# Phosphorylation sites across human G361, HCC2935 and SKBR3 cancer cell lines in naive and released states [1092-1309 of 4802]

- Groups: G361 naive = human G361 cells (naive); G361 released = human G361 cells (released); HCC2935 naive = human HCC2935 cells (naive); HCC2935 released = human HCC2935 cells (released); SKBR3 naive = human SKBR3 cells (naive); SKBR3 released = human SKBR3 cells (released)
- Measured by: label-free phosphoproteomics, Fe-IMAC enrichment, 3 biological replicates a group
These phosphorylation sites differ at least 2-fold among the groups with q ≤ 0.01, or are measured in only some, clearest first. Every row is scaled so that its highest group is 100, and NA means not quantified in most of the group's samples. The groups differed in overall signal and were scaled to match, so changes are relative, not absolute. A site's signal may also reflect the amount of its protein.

| gene name | site | protein id | protein | G361 naive | G361 released | HCC2935 naive | HCC2935 released | SKBR3 naive | SKBR3 released |
| --- | --- | --- | --- | --- | --- | --- | --- | --- | --- |
| PRKCE | S729 | Q02156 | Protein kinase C epsilon type | 87 | 100 | 21 | 17 | 46 | 42 |
| RPL7 | T17 | P18124 | Large ribosomal subunit protein uL30 | 21 | 23 | 21 | NA | 100 | 94 |
| STXBP5 | S785 | Q5T5C0 | Syntaxin-binding protein 5 | 6 | 8 | 15 | 17 | 80 | 100 |
| OPTN | S177 | Q96CV9 | Optineurin | 96 | 100 | 53 | 37 | 16 | NA |
| RAB13 | T72 | P51153 | Ras-related protein Rab-13 | 100 | 68 | NA | NA | 14 | 21 |
| SH3PXD2B | S491 | A1X283 | SH3 and PX domain-containing protein 2B | 100 | 72 | NA | 61 | 13 | NA |
| ZNF185 | T447 | O15231 | Zinc finger protein 185 | NA | NA | 100 | 80 | 5 | 12 |
| KIAA1671 | S558 | Q9BY89 | Uncharacterized protein KIAA1671 | 14 | 16 | 100 | 97 | 37 | 21 |
| LUZP1 | S995 | Q86V48 | Leucine zipper protein 1 | 100 | NA | 16 | NA | 22 | 21 |
| NFIA | S300 | Q12857 | Nuclear factor 1 A-type | 15 | 14 | NA | NA | 100 | 82 |
| FKBP3 | S100 | Q00688 | Peptidyl-prolyl cis-trans isomerase FKBP3 | NA | NA | 100 | 99 | 23 | 14 |
| RPS6 | S236 | P62753 | Small ribosomal subunit protein eS6 | 54 | 58 | 25 | 35 | 100 | 58 |
| Q6ZSR9 | S294 | Q6ZSR9 | Uncharacterized protein FLJ45252 | 23 | 21 | 97 | 100 | 84 | 83 |
| TCEAL3 | S65 | Q969E4 | Transcription elongation factor A protein-like 3 | NA | NA | 70 | 100 | 11 | NA |
| ANLN | S642 | Q9NQW6 | Anillin | 23 | 14 | 100 | 58 | 50 | 54 |
| LASP1 | S146 | Q14847 | LIM and SH3 domain protein 1 | 7 | 9 | 100 | 70 | 60 | 72 |
| DAPK1 | S762 | P53355 | Death-associated protein kinase 1 | 16 | 10 | 100 | NA | NA | NA |
| PANK2 | S189 | Q9BZ23 | Pantothenate kinase 2, mitochondrial | 100 | 84 | 24 | 29 | 51 | 53 |
| STK39 | S371 | Q9UEW8 | STE20/SPS1-related proline-alanine-rich protein kinase | 32 | 28 | 77 | 100 | NA | NA |
| LATS1 | S464 | O95835 | Serine/threonine-protein kinase LATS1 | 20 | 21 | 37 | 35 | 100 | 74 |
| MYO18A | S35 | Q92614 | Unconventional myosin-XVIIIa | 24 | 22 | NA | 26 | 100 | 50 |
| PRRX2 | S144 | Q99811 | Paired mesoderm homeobox protein 2 | 12 | NA | 100 | 91 | 32 | 32 |
| TLE3 | S263 | Q04726 | Transducin-like enhancer protein 3 | NA | 23 | 100 | 74 | 71 | 68 |
| ARHGAP39 | S604 | Q9C0H5 | Rho GTPase-activating protein 39 | 95 | 100 | 62 | 67 | 24 | 32 |
| RPL19 | S13 | P84098 | Large ribosomal subunit protein eL19 | 34 | 29 | 15 | 15 | 98 | 100 |
| TJP1 | S329 | Q07157 | Tight junction protein 1 | 31 | 24 | 100 | 76 | 12 | 13 |
| RNF31 | S466 | Q96EP0 | E3 ubiquitin-protein ligase RNF31 | 23 | NA | 18 | 18 | 51 | 100 |
| NUFIP2 | S652 | Q7Z417 | FMR1-interacting protein NUFIP2 | 47 | 42 | 27 | 26 | 96 | 100 |
| FNDC3A | S203 | Q9Y2H6 | Fibronectin type-III domain-containing protein 3A | 45 | 100 | 21 | 13 | 10 | 20 |
| CAMK2D/CAMK2A | T287 | Q13557 | Calcium/calmodulin-dependent protein kinase type II subunit delta | 9 | 10 | NA | 100 | NA | NA |
| OSBPL3 | S251 | Q9H4L5 | Oxysterol-binding protein-related protein 3 | 23 | 19 | 100 | 97 | 69 | 50 |
| HTATSF1 | S616 | O43719 | 17S U2 SnRNP complex component HTATSF1 | 18 | 23 | 97 | 100 | 46 | 42 |
| MYEF2 | T13 and/or S17 | Q9P2K5 | Myelin expression factor 2 | 23 | 19 | 100 | 77 | NA | NA |
| CDK12 | S301 | Q9NYV4 | Cyclin-dependent kinase 12 | 32 | 47 | 27 | 21 | 100 | 89 |
| HMGA1 | S36 | P17096 | High mobility group protein HMG-I/HMG-Y | 8 | 6 | 100 | 57 | 38 | 16 |
| PROSER2 | S212 | Q86WR7 | Proline and serine-rich protein 2 | 25 | 20 | 55 | 53 | 100 | 62 |
| PTPN12 | S449 | Q05209 | Tyrosine-protein phosphatase non-receptor type 12 | NA | NA | 20 | 7 | 78 | 100 |
| MTCL1 | S43 | Q9Y4B5 | Microtubule cross-linking factor 1 | 86 | 100 | 37 | 38 | 16 | NA |
| C2CD3 | S2132 | Q4AC94 | C2 domain-containing protein 3 | 22 | 17 | NA | 100 | 40 | 36 |
| MAP1B | S992 and/or S995 | P46821 | Microtubule-associated protein 1B | 15 | 14 | 99 | 100 | NA | NA |
| USP20 | S333 | Q9Y2K6 | Ubiquitin carboxyl-terminal hydrolase 20 | 24 | 18 | NA | NA | 58 | 100 |
| C1orf52 | S158 | Q8N6N3 | UPF0690 protein C1orf52 | 100 | 84 | 21 | NA | 80 | 95 |
| NHSL3 | T162 | Q9P206 | NHS-like protein 3 | 25 | 23 | 47 | 37 | 100 | 69 |
| FAM53B | S167 | Q14153 | Protein FAM53B | 100 | 92 | 23 | NA | 48 | 50 |
| PDCD4 | S457 | Q53EL6 | Programmed cell death protein 4 | 75 | 100 | 19 | 29 | 31 | 21 |
| PACS2 | S390 | Q86VP3 | Phosphofurin acidic cluster sorting protein 2 | NA | NA | 100 | 57 | 13 | 14 |
| WDR11 | S209 | Q9BZH6 | WD repeat-containing protein 11 | NA | 100 | 15 | 24 | 25 | 22 |
| ABI1 | S231 | Q8IZP0 | Abl interactor 1 | 17 | 15 | 46 | 54 | 91 | 100 |
| NHSL1 | S198 | Q5SYE7 | NHS-like protein 1 | 74 | 100 | NA | 25 | 19 | 25 |
| SGTB | S295 | Q96EQ0 | Small glutamine-rich tetratricopeptide repeat-containing protein beta | 100 | 82 | NA | 11 | NA | NA |
| SEPTIN2 | S218 | Q15019 | Septin-2 | 100 | 72 | 54 | 81 | 24 | 26 |
| TAP1 | T485 | Q03518 | Antigen peptide transporter 1 | 18 | NA | 95 | 100 | 53 | 68 |
| PWWP2B | S206 | Q6NUJ5 | PWWP domain-containing protein 2B | NA | 18 | 43 | 39 | 100 | 92 |
| BMP2K/BMP2KL | T1014 | Q9NSY1 | BMP-2-inducible protein kinase | 61 | 100 | 17 | 17 | 50 | 53 |
| PIP5K1A/PIPSL | S460 | Q99755 | Phosphatidylinositol 4-phosphate 5-kinase type-1 alpha | 61 | 40 | 15 | 17 | 95 | 100 |
| MBIP | S91 | Q9NS73 | MAP3K12-binding inhibitory protein 1 | 76 | 54 | 24 | 23 | 95 | 100 |
| TBC1D10B | T152 | Q4KMP7 | TBC1 domain family member 10B | 100 | 59 | NA | 43 | 13 | NA |
| EML4 | T899 | Q9HC35 | Echinoderm microtubule-associated protein-like 4 | 50 | 95 | NA | 100 | 13 | 15 |
| FAM83H | S1025 | Q6ZRV2 | Protein FAM83H | NA | 13 | 100 | NA | 94 | 85 |
| EPS15L1 | T366 | Q9UBC2 | Epidermal growth factor receptor substrate 15-like 1 | 19 | 17 | 33 | 38 | 100 | 69 |
| SND1 | S426 | Q7KZF4 | Staphylococcal nuclease domain-containing protein 1 | 74 | 81 | 41 | 6 | 56 | 100 |
| MAP1B | T2034 | P46821 | Microtubule-associated protein 1B | 19 | 18 | 95 | 100 | NA | NA |
| MAP1B | S1298 | P46821 | Microtubule-associated protein 1B | 5 | 23 | 100 | 94 | NA | NA |
| CDK1/CDK2/CDK3 | T14 | P06493 | Cyclin-dependent kinase 1 | 31 | 26 | 100 | 80 | 53 | 71 |
| GRIP1 | T972 | Q9Y3R0 | Glutamate receptor-interacting protein 1 | 21 | 19 | 89 | 100 | 49 | 69 |
| GTSE1 | S594 | Q9NYZ3 | G2 and S phase-expressed protein 1 | 17 | 20 | 100 | 80 | 47 | 39 |
| IL1RAP | S557 | Q9NPH3 | Interleukin-1 receptor accessory protein | 100 | 72 | 34 | 30 | 18 | 19 |
| PJA1 | S265 | Q8NG27 | E3 ubiquitin-protein ligase Praja-1 | 77 | 100 | 78 | NA | 18 | NA |
| ITPRID2 | T1156 | P28290 | Protein ITPRID2 | 12 | 12 | 89 | 100 | NA | 15 |
| MCM6 | S762 | Q14566 | DNA replication licensing factor MCM6 | 25 | 23 | 100 | NA | 15 | 14 |
| OSBPL1A | S499 | Q9BXW6 | Oxysterol-binding protein-related protein 1 | 100 | 91 | 26 | 38 | 33 | 31 |
| TACC2 | S2359 | O95359 | Transforming acidic coiled-coil-containing protein 2 | NA | NA | 13 | 8 | 100 | 74 |
| PEA15 | S116 | Q15121 | Astrocytic phosphoprotein PEA-15 | 14 | 19 | 28 | 40 | 40 | 100 |
| SIRT6 | S330 | Q8N6T7 | NAD-dependent protein deacylase sirtuin-6 | 87 | 100 | 29 | 15 | 20 | 24 |
| DSP | S2821 | P15924 | Desmoplakin | 7 | 7 | NA | NA | 47 | 100 |
| PPHLN1 | S133 | Q8NEY8 | Periphilin-1 | 100 | 94 | 24 | 25 | 31 | 25 |
| NCOA2 | S29 | Q15596 | Nuclear receptor coactivator 2 | 95 | 100 | 53 | 42 | 12 | 24 |
| GTSE1 | S599 | Q9NYZ3 | G2 and S phase-expressed protein 1 | 16 | 22 | 100 | 66 | 50 | 43 |
| RPL4 | S295 | P36578 | Large ribosomal subunit protein uL4 | 78 | 69 | 32 | 26 | 78 | 100 |
| DLGAP4 | S973 | Q9Y2H0 | Disks large-associated protein 4 | NA | 9 | NA | 32 | 100 | NA |
| AGPS | T74 | O00116 | Alkyldihydroxyacetonephosphate synthase, peroxisomal | NA | 100 | 10 | NA | NA | NA |
| NAV2 | S1059 | Q8IVL1 | Neuron navigator 2 | 92 | 100 | 26 | 30 | 18 | 25 |
| H1-3 | T147 | P16402 | Histone H1.3 | 12 | 28 | 9 | 6 | 100 | 58 |
| PHLDB2 | T574 | Q86SQ0 | Pleckstrin homology-like domain family B member 2 | 45 | 28 | 69 | 100 | 13 | NA |
| MKI67 | T1193 | P46013 | Proliferation marker protein Ki-67 | 18 | 19 | 69 | 52 | 100 | 85 |
| RBM15B | S265 | Q8NDT2 | Putative RNA-binding protein 15B | 100 | 58 | 9 | NA | 21 | 37 |
| ENSA | S109 | O43768 | Alpha-endosulfine | 5 | 7 | 8 | 23 | 29 | 100 |
| SMARCA4 | S695 | P51532 | SWI/SNF-related matrix-associated actin-dependent regulator of chromatin subfamily A member 4 | 50 | 51 | 31 | 26 | 100 | 94 |
| RAB11FIP5 | S188 | Q9BXF6 | Rab11 family-interacting protein 5 | 38 | 41 | 100 | 86 | 18 | 14 |
| RPS6 | S240 | P62753 | Small ribosomal subunit protein eS6 | 52 | 56 | 26 | 36 | 100 | 57 |
| CAST | S133 | P20810 | Calpastatin | 11 | 12 | 100 | NA | NA | NA |
| EXOC1 | S501 | Q9NV70 | Exocyst complex component 1 | 27 | 16 | 79 | 100 | 26 | 40 |
| AJUBA | S137 | Q96IF1 | LIM domain-containing protein ajuba | 15 | 14 | NA | 100 | NA | 48 |
| PDS5A | T1208 | Q29RF7 | Sister chromatid cohesion protein PDS5 homolog A | 30 | 27 | 60 | 63 | 100 | 87 |
| MYO18A | S728 | Q92614 | Unconventional myosin-XVIIIa | 16 | 13 | NA | 6 | 100 | 66 |
| PAK2 | S55 | Q13177 | Serine/threonine-protein kinase PAK 2 | 19 | 15 | NA | NA | 80 | 100 |
| PPM1H | S211 | Q9ULR3 | Protein phosphatase 1H | 12 | 10 | NA | NA | 64 | 100 |
| VCPIP1 | S994 | Q96JH7 | Deubiquitinating protein VCPIP1 | 88 | 100 | NA | 17 | 29 | 41 |
| SH3BP4 | S131 | Q9P0V3 | SH3 domain-binding protein 4 | 14 | 17 | 26 | 26 | 100 | NA |
| BCL2L12 | S158 | Q9HB09 | Bcl-2-like protein 12 | 22 | 21 | 47 | 100 | 79 | 91 |
| ITPKB | S49 | P27987 | Inositol-trisphosphate 3-kinase B | 100 | 88 | 16 | 17 | NA | NA |
| C1orf198 | S289 | Q9H425 | Uncharacterized protein C1orf198 | 21 | 15 | NA | 100 | 66 | 58 |
| NEK1 | S837 | Q96PY6 | Serine/threonine-protein kinase Nek1 | 25 | 21 | 63 | 100 | 16 | 25 |
| SNTB2 | S95 | Q13425 | Beta-2-syntrophin | 100 | 75 | 59 | 65 | 21 | 24 |
| PAPOLG | S648 | Q9BWT3 | Poly(A) polymerase gamma | 87 | 100 | 24 | 25 | 48 | 40 |
| EIF4G1 | S1077 | Q04637 | Eukaryotic translation initiation factor 4 gamma 1 | 10 | 13 | 17 | NA | 100 | 73 |
| VANGL2 | S58 | Q9ULK5 | Vang-like protein 2 | 100 | 83 | NA | 11 | NA | NA |
| SAFB | S601 | Q15424 | Scaffold attachment factor B1 | 100 | 84 | 14 | 33 | 27 | 21 |
| PPP1R12A | S422 | O14974 | Protein phosphatase 1 regulatory subunit 12A | 14 | 14 | 77 | 79 | 47 | 100 |
| MZT2A/MZT2B | S139 | Q6P582 | Mitotic-spindle organizing protein 2A | 55 | 47 | 53 | 61 | 11 | 100 |
| PKP2 | T177 | Q99959 | Plakophilin-2 | NA | NA | 31 | 100 | 8 | 7 |
| INPP5E | S99 | Q9NRR6 | Phosphatidylinositol polyphosphate 5-phosphatase type IV | 100 | 62 | 46 | 54 | 18 | 28 |
| TJAP1 | S491 | Q5JTD0 | Tight junction-associated protein 1 | 35 | 34 | 100 | 83 | 21 | 20 |
| BTN2A2/BTN2A1 | S522 | Q8WVV5 | Butyrophilin subfamily 2 member A2 | 37 | 33 | 68 | 100 | 21 | 25 |
| PDAP1 | S176 | Q13442 | 28 kDa heat- and acid-stable phosphoprotein | 11 | NA | 54 | 59 | 67 | 100 |
| TERF2 | S365 | Q15554 | Telomeric repeat-binding factor 2 | NA | 10 | 81 | 100 | 21 | 27 |
| IGF2BP2 | S164 | Q9Y6M1 | Insulin-like growth factor 2 mRNA-binding protein 2 | 100 | 86 | 24 | 15 | NA | NA |
| LMNA | S636 | P02545 | Prelamin-A/C | 100 | 52 | 21 | 23 | NA | 17 |
| RAD54L2 | T1260 | Q9Y4B4 | Helicase ARIP4 | 100 | 100 | 25 | 26 | 46 | 65 |
| RB1 | S794 | P06400 | Retinoblastoma-associated protein | 47 | 4 | 100 | 91 | 69 | 85 |
| PDLIM1 | S130 | O00151 | PDZ and LIM domain protein 1 | NA | NA | 100 | 76 | 31 | 25 |
| MYO18A | S132 | Q92614 | Unconventional myosin-XVIIIa | NA | NA | 14 | NA | 100 | 74 |
| HJURP | S412 | Q8NCD3 | Holliday junction recognition protein | 36 | 48 | 100 | 70 | 24 | 27 |
| HS1BP3 | S139 | Q53T59 | HCLS1-binding protein 3 | 100 | 95 | 54 | 55 | 34 | 27 |
| DOCK5 | S1742 | Q9H7D0 | Dedicator of cytokinesis protein 5 | NA | 6 | 46 | 100 | 92 | 64 |
| TOP2A | S29 | P11388 | DNA topoisomerase 2-alpha | 23 | 22 | 48 | 32 | 100 | 76 |
| SORBS3 | S348 | O60504 | Vinexin | 85 | 100 | 16 | 12 | NA | NA |
| EIF4A3 | T163 | P38919 | Eukaryotic initiation factor 4A-III | 71 | 51 | 21 | 24 | 92 | 100 |
| CLASP2 | S370 | O75122 | CLIP-associating protein 2 | 100 | 91 | 26 | 27 | 63 | 72 |
| TTC7A | S51 | Q9ULT0 | Tetratricopeptide repeat protein 7A | 16 | 13 | 100 | NA | 41 | 25 |
| PPP1R3D | S74 | O95685 | Protein phosphatase 1 regulatory subunit 3D | 29 | 45 | 16 | 22 | 73 | 100 |
| DOCK7 | S929 | Q96N67 | Dedicator of cytokinesis protein 7 | 100 | 96 | 25 | 41 | 58 | 56 |
| VPS13D | S2435 | Q5THJ4 | Intermembrane lipid transfer protein VPS13D | 39 | 35 | 14 | 18 | 100 | 84 |
| NCOA2 | S699 | Q15596 | Nuclear receptor coactivator 2 | 94 | 100 | 40 | 61 | 17 | 33 |
| SULT2B1 | S347 | O00204 | Sulfotransferase 2B1 | NA | NA | NA | 100 | NA | 8 |
| CTNND1 | T906 | O60716 | Catenin delta-1 | NA | NA | 100 | 75 | 26 | 22 |
| NSUN2 | S751 | Q08J23 | RNA cytosine C(5)-methyltransferase NSUN2 | 52 | 58 | 100 | 98 | 18 | 35 |
| ARHGEF2 | S645 | Q92974 | Rho guanine nucleotide exchange factor 2 | 92 | 100 | 18 | 19 | 69 | 62 |
| ADAT1 | S191 | Q9BUB4 | tRNA-specific adenosine deaminase 1 | 39 | 45 | 94 | 100 | 10 | NA |
| TNKS1BP1 | S712 | Q9C0C2 | 182 kDa tankyrase-1-binding protein | 14 | 12 | 100 | NA | 65 | NA |
| PML | S518 | P29590 | Protein PML | 100 | 95 | 20 | 31 | 8 | 23 |
| DTX2 | S360 | Q86UW9 | Probable E3 ubiquitin-protein ligase DTX2 | 21 | 27 | 95 | 100 | NA | NA |
| IRF2BPL | S547 | Q9H1B7 | Probable E3 ubiquitin-protein ligase IRF2BPL | 33 | 29 | 100 | 81 | 31 | 28 |
| RNF25 | S450 | Q96BH1 | E3 ubiquitin-protein ligase RNF25 | 19 | 13 | 25 | 28 | 31 | 100 |
| PRKAR1A | S83 | P10644 | cAMP-dependent protein kinase type I-alpha regulatory subunit | 87 | 100 | 85 | 96 | 20 | 22 |
| NFIC | S339 | P08651 | Nuclear factor 1 C-type | 100 | 62 | 43 | 39 | 18 | 14 |
| RNF139 | T663 | Q8WU17 | E3 ubiquitin-protein ligase RNF139 | 55 | NA | 16 | 27 | 91 | 100 |
| HDAC4 | S565 | P56524 | Histone deacetylase 4 | 84 | 100 | 31 | 26 | 7 | NA |
| PRKD1 | S249 | Q15139 | Serine/threonine-protein kinase D1 | 100 | 66 | 14 | 20 | NA | NA |
| BRD4 | S1117 | O60885 | Bromodomain-containing protein 4 | 95 | 100 | 42 | 51 | 26 | 26 |
| MACF1 | T258 | O94854 | Microtubule-actin cross-linking factor 1, isoforms 6/7 | 92 | 100 | 69 | 79 | NA | 18 |
| PLB1 | S1192 | Q6P1J6 | Phospholipase B1, membrane-associated | NA | NA | NA | 13 | 100 | 87 |
| MARK2 | S486 | Q7KZI7 | Serine/threonine-protein kinase MARK2 | 30 | 25 | 51 | 50 | 100 | 92 |
| CAST | S575 | P20810 | Calpastatin | 13 | 12 | 59 | 100 | 46 | NA |
| GFPT1 | S261 | Q06210 | Glutamine--fructose-6-phosphate aminotransferase [isomerizing] 1 | 35 | 41 | 97 | 100 | 26 | 36 |
| MKI67 | T1167 | P46013 | Proliferation marker protein Ki-67 | 17 | 17 | NA | 51 | 100 | 83 |
| NDRG3 | S361 | Q9UGV2 | Protein NDRG3 | 16 | 16 | 15 | 14 | NA | 100 |
| PUM2 | S587 | Q8TB72 | Pumilio homolog 2 | 24 | 21 | 11 | NA | 52 | 100 |
| PARD6G | S8 | Q9BYG4 | Partitioning defective 6 homolog gamma | 93 | 100 | 14 | 15 | NA | NA |
| NAA30 | S190 | Q147X3 | N-alpha-acetyltransferase 30 | NA | NA | 100 | 89 | 22 | 38 |
| LMO7 | S751 | Q8WWI1 | LIM domain only protein 7 | NA | NA | 100 | 71 | 12 | 17 |
| ALDOA | S46 | P04075 | Fructose-bisphosphate aldolase A | 100 | 65 | 20 | 17 | 36 | 38 |
| MICAL3 | S977 | Q7RTP6 | [F-actin]-monooxygenase MICAL3 | 26 | 23 | 79 | 100 | 52 | 48 |
| EIF4EBP1 | T46 | Q13541 | Eukaryotic translation initiation factor 4E-binding protein 1 | 100 | 47 | 10 | 21 | 18 | 61 |
| ANLN | S518 | Q9NQW6 | Anillin | 11 | 16 | NA | NA | 38 | 100 |
| MSH6 | S227 | P52701 | DNA mismatch repair protein Msh6 | 100 | 74 | 41 | 45 | 7 | 20 |
| ITPRID2 | S746 | P28290 | Protein ITPRID2 | NA | 12 | 100 | 99 | NA | NA |
| TTYH3 | S496 | Q9C0H2 | Protein tweety homolog 3 | 92 | 100 | 15 | 15 | NA | NA |
| BAZ1B | S161 | Q9UIG0 | Tyrosine-protein kinase BAZ1B | 85 | 100 | 37 | 18 | 38 | 58 |
| PML | S527 | P29590 | Protein PML | 91 | 100 | 17 | 27 | 11 | 22 |
| MEX3C | S545 | Q5U5Q3 | RNA-binding E3 ubiquitin-protein ligase MEX3C | 100 | 77 | 21 | NA | 10 | NA |
| CTNND1 | T177 | O60716 | Catenin delta-1 | 26 | 23 | 87 | 100 | 9 | NA |
| TRIOBP | S1955 | Q9H2D6 | TRIO and F-actin-binding protein | NA | 9 | 100 | 80 | 15 | NA |
| OSBPL3 | S437 | Q9H4L5 | Oxysterol-binding protein-related protein 3 | 26 | 19 | 99 | 100 | 64 | 79 |
| MTA1 | S449 | Q13330 | Metastasis-associated protein MTA1 | 100 | 94 | NA | 40 | 16 | NA |
| TNFRSF21 | S541 | O75509 | Tumor necrosis factor receptor superfamily member 21 | 13 | 10 | 100 | 67 | 11 | NA |
| PLEKHA5 | S410 | Q9HAU0 | Pleckstrin homology domain-containing family A member 5 | 100 | 78 | 16 | 22 | NA | NA |
| TNKS1BP1 | S1385 | Q9C0C2 | 182 kDa tankyrase-1-binding protein | 29 | 31 | 82 | 100 | 84 | 65 |
| ARPP19 | S104 | P56211 | cAMP-regulated phosphoprotein 19 | 8 | NA | 8 | 11 | 15 | 100 |
| SMARCC1 | S310 | Q92922 | SWI/SNF complex subunit SMARCC1 | 89 | 84 | 30 | 21 | 94 | 100 |
| EIF4G1 | T1211 | Q04637 | Eukaryotic translation initiation factor 4 gamma 1 | 66 | 70 | 20 | 11 | 100 | 86 |
| MSH6 | S137 | P52701 | DNA mismatch repair protein Msh6 | 100 | 88 | 65 | 55 | 28 | 32 |
| TGFB1I1 | S137 | O43294 | Transforming growth factor beta-1-induced transcript 1 protein | 100 | 69 | 8 | 7 | NA | NA |
| TRMT10A | S318 | Q8TBZ6 | tRNA methyltransferase 10 homolog A | 36 | 26 | 15 | 17 | 100 | 88 |
| PPHLN1 | T200 | Q8NEY8 | Periphilin-1 | 86 | 100 | 26 | 10 | 32 | 28 |
| SYNRG | T1100 | Q9UMZ2 | Synergin gamma | 51 | 42 | 79 | 100 | 27 | 23 |
| AHNAK | S819 | Q09666 | Neuroblast differentiation-associated protein AHNAK | 8 | 8 | 15 | NA | 80 | 100 |
| TOP2B | S1400 | Q02880 | DNA topoisomerase 2-beta | 95 | 100 | 7 | 8 | 24 | 31 |
| SAMD4A | S420 | Q9UPU9 | Protein Smaug homolog 1 | 56 | 70 | 79 | 100 | 21 | 32 |
| AHNAK2 | S765 | Q8IVF2 | Protein AHNAK2 | 19 | 15 | 70 | 100 | NA | NA |
| ZFP36L1 | S92 | Q07352 | mRNA decay activator protein ZFP36L1 | 21 | 17 | NA | 100 | 89 | 59 |
| RBM5 | S624 | P52756 | RNA-binding protein 5 | 100 | 91 | 27 | 27 | 32 | 35 |
| IRS1 | S636 | P35568 | Insulin receptor substrate 1 | 18 | 24 | 100 | 86 | 18 | NA |
| MYOF | S731 | Q9NZM1 | Myoferlin | 30 | 9 | 100 | 100 | 23 | 15 |
| CEP170B | S1179 | Q9Y4F5 | Centrosomal protein of 170 kDa protein B | 27 | 22 | 83 | 100 | 29 | 31 |
| C6orf132 | S969 | Q5T0Z8 | Uncharacterized protein C6orf132 | NA | NA | 83 | 100 | 24 | 9 |
| BAD | S99 | Q92934 | Bcl2-associated agonist of cell death | 28 | 24 | 59 | 100 | 42 | 37 |
| JPT2 | T76 | Q9H910 | Jupiter microtubule associated homolog 2 | NA | 11 | 55 | 60 | 41 | 100 |
| RAB3GAP1 | S537 | Q15042 | Rab3 GTPase-activating protein catalytic subunit | 13 | NA | NA | NA | 100 | 84 |
| IQCE | S130 | Q6IPM2 | IQ domain-containing protein E | 89 | 100 | 27 | 29 | 22 | 31 |
| RSL1D1 | T415 | O76021 | Ribosomal L1 domain-containing protein 1 | 29 | 20 | 32 | 30 | 100 | 72 |
| ACSS2 | S28 | Q9NR19 | Acetyl-coenzyme A synthetase, cytoplasmic | 12 | NA | 100 | 14 | 11 | NA |
| CDC20 | S41 | Q12834 | Cell division cycle protein 20 homolog | 23 | 26 | 65 | 51 | 100 | 94 |
| CLIP2 | S294 | Q9UDT6 | CAP-Gly domain-containing linker protein 2 | NA | 100 | NA | 40 | 11 | NA |
| NMD3 | T470 | Q96D46 | 60S ribosomal export protein NMD3 | 95 | 83 | 23 | 27 | 89 | 100 |
| CCDC102A | S12 | Q96A19 | Coiled-coil domain-containing protein 102A | NA | NA | 70 | 100 | 18 | 25 |
| CEP170B | S619 | Q9Y4F5 | Centrosomal protein of 170 kDa protein B | 19 | NA | 100 | 78 | NA | 18 |
| CDK9 | S347 | P50750 | Cyclin-dependent kinase 9 | 100 | 89 | 31 | 36 | 29 | 22 |
| PRKCE | S368 | Q02156 | Protein kinase C epsilon type | 100 | 74 | NA | NA | 11 | NA |
| NAGK | S76 | Q9UJ70 | N-acetyl-D-glucosamine kinase | 26 | 19 | 74 | 100 | 25 | 41 |
| VAPB | S160 | O95292 | Vesicle-associated membrane protein-associated protein B/C | 33 | 27 | 5 | 22 | 100 | 40 |
| DLG3 | Y673 | Q92796 | Disks large homolog 3 | NA | NA | 14 | NA | 89 | 100 |
| CBLB | S533 | Q13191 | E3 ubiquitin-protein ligase CBL-B | 18 | 6 | 98 | 100 | NA | NA |
| MAP1B | S1779 | P46821 | Microtubule-associated protein 1B | 24 | 16 | 72 | 100 | NA | NA |
| RAI14 | T297 | Q9P0K7 | Ankycorbin | 58 | 30 | 100 | 67 | 30 | 19 |
| MKI67 | S1937 | P46013 | Proliferation marker protein Ki-67 | 17 | 18 | 50 | NA | 100 | 83 |
| SCFD1 | S303 | Q8WVM8 | Sec1 family domain-containing protein 1 | 42 | 24 | 100 | 92 | 47 | 60 |
| HUWE1 | S3757 | Q7Z6Z7 | E3 ubiquitin-protein ligase HUWE1 | 19 | 20 | 91 | 100 | 48 | 53 |